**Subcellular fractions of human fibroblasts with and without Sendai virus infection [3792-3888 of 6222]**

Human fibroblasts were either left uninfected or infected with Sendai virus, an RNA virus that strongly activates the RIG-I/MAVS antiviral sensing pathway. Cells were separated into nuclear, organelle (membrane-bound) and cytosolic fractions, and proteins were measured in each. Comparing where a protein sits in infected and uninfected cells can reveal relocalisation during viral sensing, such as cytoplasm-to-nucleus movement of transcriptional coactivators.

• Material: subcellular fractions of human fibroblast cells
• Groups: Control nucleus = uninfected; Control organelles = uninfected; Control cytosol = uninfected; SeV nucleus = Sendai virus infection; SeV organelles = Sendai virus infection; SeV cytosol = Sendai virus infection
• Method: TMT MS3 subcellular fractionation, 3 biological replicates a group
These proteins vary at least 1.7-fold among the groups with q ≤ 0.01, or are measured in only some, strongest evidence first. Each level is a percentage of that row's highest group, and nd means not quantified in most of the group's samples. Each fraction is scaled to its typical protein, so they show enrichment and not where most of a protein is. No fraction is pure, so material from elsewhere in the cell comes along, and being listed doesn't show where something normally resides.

| Gene | Protein name | Control nucleus | Control organelles | Control cytosol | SeV nucleus | SeV organelles | SeV cytosol |
| --- | --- | --- | --- | --- | --- | --- | --- |
| TBRG4 | FAST kinase domain-containing protein 4 | 75 | 98 | 28 | 78 | 100 | 28 |
| DDX28 | Probable ATP-dependent RNA helicase DDX28 | 83 | 100 | 35 | 75 | 96 | 34 |
| TIMM8B | Mitochondrial import inner membrane translocase subunit Tim8 B | 86 | 100 | 29 | 83 | 92 | 23 |
| DGCR8 | Microprocessor complex subunit DGCR8 | 86 | 43 | 30 | 100 | 41 | 27 |
| DOLPP1 | Dolichyldiphosphatase 1 | 71 | 100 | 17 | 76 | 77 | 18 |
| STX6 | Syntaxin-6 | 44 | 94 | 26 | 42 | 100 | 27 |
| NDUFB10 | NADH dehydrogenase [ubiquinone] 1 beta subcomplex subunit 10 | 96 | 100 | 23 | 87 | 96 | 24 |
| SLC35G2 | Solute carrier family 35 member G2 | 100 | 98 | 26 | 82 | 100 | 24 |
| RRP36 | Ribosomal RNA processing protein 36 homolog | 100 | 31 | 28 | 92 | 28 | 28 |
| TAP2 | Antigen peptide transporter 2 | 69 | 100 | 31 | 76 | 98 | 30 |
| CDCA2 | Cell division cycle-associated protein 2 | 99 | 28 | 36 | 100 | 23 | 31 |
| ZNF428 | Zinc finger protein 428 | 27 | 16 | 100 | 28 | 17 | 97 |
| RPS16 | Small ribosomal subunit protein uS9 | 47 | 93 | 37 | 45 | 100 | 33 |
| RAB7B | Ras-related protein Rab-7b | 62 | 100 | 26 | 58 | 96 | 25 |
| RBM3 | RNA-binding protein 3 | 100 | 28 | 42 | 97 | 35 | 26 |
| SPAG5 | Sperm-associated antigen 5 | 35 | 60 | 100 | 34 | 62 | 100 |
| TRAPPC12 | Trafficking protein particle complex subunit 12 | 31 | 75 | 95 | 33 | 76 | 100 |
| NIPSNAP1 | Protein NipSnap homolog 1 | 83 | 100 | 30 | 76 | 85 | 31 |
| P4HB | Protein disulfide-isomerase | 75 | 100 | 34 | 69 | 86 | 35 |
| ACAA2 | 3-ketoacyl-CoA thiolase, mitochondrial | 90 | 100 | 34 | 75 | 89 | 35 |
| CLINT1 | Clathrin interactor 1 | 29 | 62 | 100 | 29 | 66 | 92 |
| NPLOC4 | Nuclear protein localization protein 4 homolog | 38 | 33 | 100 | 39 | 36 | 96 |
| PLOD3 | Multifunctional procollagen lysine hydroxylase and glycosyltransferase LH3 | 79 | 100 | 30 | 86 | 95 | 31 |
| NFIX | Nuclear factor 1 X-type | 100 | 27 | 22 | 80 | 26 | 31 |
| POT1 | Protection of telomeres protein 1 | 83 | 29 | 84 | 83 | 28 | 100 |
| PLSCR1 | Phospholipid scramblase 1 | 28 | 61 | 8 | 54 | 100 | 19 |
| STRN4 | Striatin-4 | 45 | 35 | 100 | 46 | 36 | 91 |
| PSMD3 | 26S proteasome non-ATPase regulatory subunit 3 | 34 | 35 | 89 | 38 | 31 | 100 |
| IGFBP7 | Insulin-like growth factor-binding protein 7 | 66 | 100 | 31 | 74 | 98 | 28 |
| MASTL | Serine/threonine-protein kinase greatwall | 35 | 22 | 87 | 36 | 29 | 100 |
| PIK3C3 | Phosphatidylinositol 3-kinase catalytic subunit type 3 | 36 | 95 | 95 | 33 | 86 | 100 |
| PRDM2 | PR domain zinc finger protein 2 | 90 | 22 | 28 | 100 | 20 | 27 |
| PATL1 | Protein PAT1 homolog 1 | 31 | 49 | 100 | 32 | 64 | 96 |
| MTIF2 | Translation initiation factor IF-2, mitochondrial | 71 | 100 | 31 | 71 | 89 | 30 |
| CD320 | CD320 antigen | 45 | 100 | 24 | 48 | 94 | 26 |
| MGAT2 | Alpha-1,6-mannosyl-glycoprotein 2-beta-N-acetylglucosaminyltransferase | 35 | 100 | 29 | 37 | 93 | 25 |
| INO80B | INO80 complex subunit B | 100 | 26 | 22 | 91 | 21 | 27 |
| MIEN1 | Migration and invasion enhancer 1 | 22 | 30 | 100 | 21 | 25 | 95 |
| TAB2 | TGF-beta-activated kinase 1 and MAP3K7-binding protein 2 | 33 | 46 | 100 | 30 | 43 | 87 |
| VPS11 | Vacuolar protein sorting-associated protein 11 homolog | 36 | 92 | 39 | 37 | 100 | 38 |
| CCT2 | T-complex protein 1 subunit beta | 37 | 66 | 100 | 39 | 63 | 100 |
| PMVK | Phosphomevalonate kinase | 25 | 58 | 100 | 30 | 64 | 98 |
| PLBD2 | Putative phospholipase B-like 2 | 35 | 100 | 30 | 31 | 86 | 31 |
| WDR11 | WD repeat-containing protein 11 | 32 | 100 | 47 | 29 | 95 | 47 |
| ASF1A | Histone chaperone ASF1A | 57 | 22 | 100 | 47 | 23 | 92 |
| ALG2 | Alpha-1,3/1,6-mannosyltransferase ALG2 | 63 | 100 | 21 | 67 | 87 | 23 |
| ERCC3 | General transcription and DNA repair factor IIH helicase/translocase subunit XPB | 90 | 36 | 31 | 100 | 26 | 32 |
| VEZF1 | Vascular endothelial zinc finger 1 | 100 | 19 | 8 | 79 | 10 | 7 |
| KATNAL1 | Katanin p60 ATPase-containing subunit A-like 1 | 29 | 45 | 100 | 33 | 45 | 90 |
| GOLPH3 | Golgi phosphoprotein 3 | 37 | 100 | 37 | 41 | 90 | 30 |
| NAF1 | H/ACA ribonucleoprotein complex non-core subunit NAF1 | 71 | 27 | 100 | 66 | 30 | 97 |
| NMI | N-myc-interactor | 30 | 52 | 100 | 49 | 92 | 74 |
| TAP1 | Antigen peptide transporter 1 | 59 | 83 | 25 | 76 | 100 | 31 |
| FAM136A | Protein FAM136A | 87 | 100 | 35 | 72 | 96 | 32 |
| SHMT1 | Serine hydroxymethyltransferase, cytosolic | 32 | 39 | 89 | 31 | 36 | 100 |
| ARHGEF18 | Rho guanine nucleotide exchange factor 18 | 35 | 66 | 97 | 35 | 62 | 100 |
| TECPR2 | Tectonin beta-propeller repeat-containing protein 2 | 32 | 60 | 100 | 32 | 69 | 90 |
| RBPJ | Recombining binding protein suppressor of hairless | 100 | 38 | 33 | 94 | 31 | 34 |
| NUP85 | Nuclear pore complex protein Nup85 | 91 | 32 | 38 | 100 | 30 | 38 |
| RBM19 | Probable RNA-binding protein 19 | 90 | 33 | 29 | 100 | 24 | 29 |
| STRN3 | Striatin-3 | 43 | 36 | 98 | 49 | 37 | 100 |
| SLC5A3 | Sodium/myo-inositol cotransporter | 59 | 97 | 23 | 57 | 100 | 22 |
| PEX3 | Peroxisomal biogenesis factor 3 | 84 | 94 | 29 | 87 | 100 | 27 |
| MFN1 | Mitofusin-1 | 80 | 100 | 25 | 73 | 87 | 25 |
| CHST3 | Carbohydrate sulfotransferase 3 | 40 | 97 | 28 | 40 | 100 | 27 |
| COL16A1 | Collagen alpha-1(XVI) chain | 96 | 100 | 34 | 97 | 98 | 31 |
| INTS9 | Integrator complex subunit 9 | 99 | 30 | 48 | 100 | 25 | 51 |
| ACOX3 | Peroxisomal acyl-coenzyme A oxidase 3 | 94 | 100 | 32 | 90 | 97 | 29 |
| WIPI2 | WD repeat domain phosphoinositide-interacting protein 2 | 30 | 55 | 98 | 27 | 56 | 100 |
| HSPBP1 | Hsp70-binding protein 1 | 22 | 32 | 83 | 21 | 34 | 100 |
| SLC20A1 | Sodium-dependent phosphate transporter 1 | 62 | 95 | 20 | 50 | 100 | 21 |
| CUL4A | Cullin-4A | 74 | 37 | 100 | 82 | 34 | 100 |
| NAGA | Alpha-N-acetylgalactosaminidase | 36 | 100 | 28 | 33 | 92 | 32 |
| TTC17 | Tetratricopeptide repeat protein 17 | 67 | 96 | 32 | 71 | 100 | 32 |
| CTNNA2 | Catenin alpha-2 | 67 | 100 | 32 | 71 | 100 | 35 |
| MMGT1 | ER membrane protein complex subunit 5 | 48 | 100 | 10 | 71 | 67 | 10 |
| DDX56 | Probable ATP-dependent RNA helicase DDX56 | 86 | 23 | 18 | 100 | 19 | 17 |
| NUDT12 | NAD-capped RNA hydrolase NUDT12 | 31 | 38 | 100 | 31 | 37 | 95 |
| CCNY | Cyclin-Y | 55 | 100 | 21 | 53 | 98 | 19 |
| DLAT | Dihydrolipoyllysine-residue acetyltransferase component of pyruvate dehydrogenase complex, mitochondrial | 72 | 100 | 32 | 69 | 95 | 34 |
| PIP4P1 | Type 1 phosphatidylinositol 4,5-bisphosphate 4-phosphatase | 21 | 99 | 10 | 21 | 100 | 9 |
| HUS1 | Checkpoint protein HUS1 | 47 | 32 | 88 | 52 | 26 | 100 |
| SERPINE1 | Plasminogen activator inhibitor 1 | 37 | 100 | 48 | 33 | 100 | 50 |
| NUCB1 | Nucleobindin-1 | 44 | 100 | 31 | 43 | 94 | 35 |
| GOLGA1 | Golgin subfamily A member 1 | 41 | 100 | 31 | 40 | 90 | 31 |
| MRPL30 | Large ribosomal subunit protein uL30m | 87 | 97 | 32 | 79 | 100 | 25 |
| EDC3 | Enhancer of mRNA-decapping protein 3 | 28 | 72 | 100 | 30 | 79 | 85 |
| SPTLC2 | Serine palmitoyltransferase 2 | 76 | 100 | 26 | 86 | 99 | 23 |
| ARFGAP2 | ADP-ribosylation factor GTPase-activating protein 2 | 35 | 43 | 100 | 32 | 46 | 81 |
| LIN9 | Protein lin-9 homolog | 90 | 30 | 34 | 100 | 26 | 30 |
| RFX1 | MHC class II regulatory factor RFX1 | 83 | 26 | 34 | 100 | 25 | 32 |
| ROCK2 | Rho-associated protein kinase 2 | 38 | 60 | 100 | 37 | 63 | 97 |
| NME7 | Nucleoside diphosphate kinase homolog 7 | 29 | 49 | 89 | 28 | 50 | 100 |
| EPHB2 | Ephrin type-B receptor 2 | 57 | 96 | 23 | 59 | 100 | 26 |
| UTP6 | U3 small nucleolar RNA-associated protein 6 homolog | 100 | 33 | 37 | 97 | 29 | 36 |
| NAGLU | Alpha-N-acetylglucosaminidase | 42 | 100 | 34 | 40 | 92 | 32 |
| RBM7 | RNA-binding protein 7 | 100 | 18 | 24 | 92 | 16 | 28 |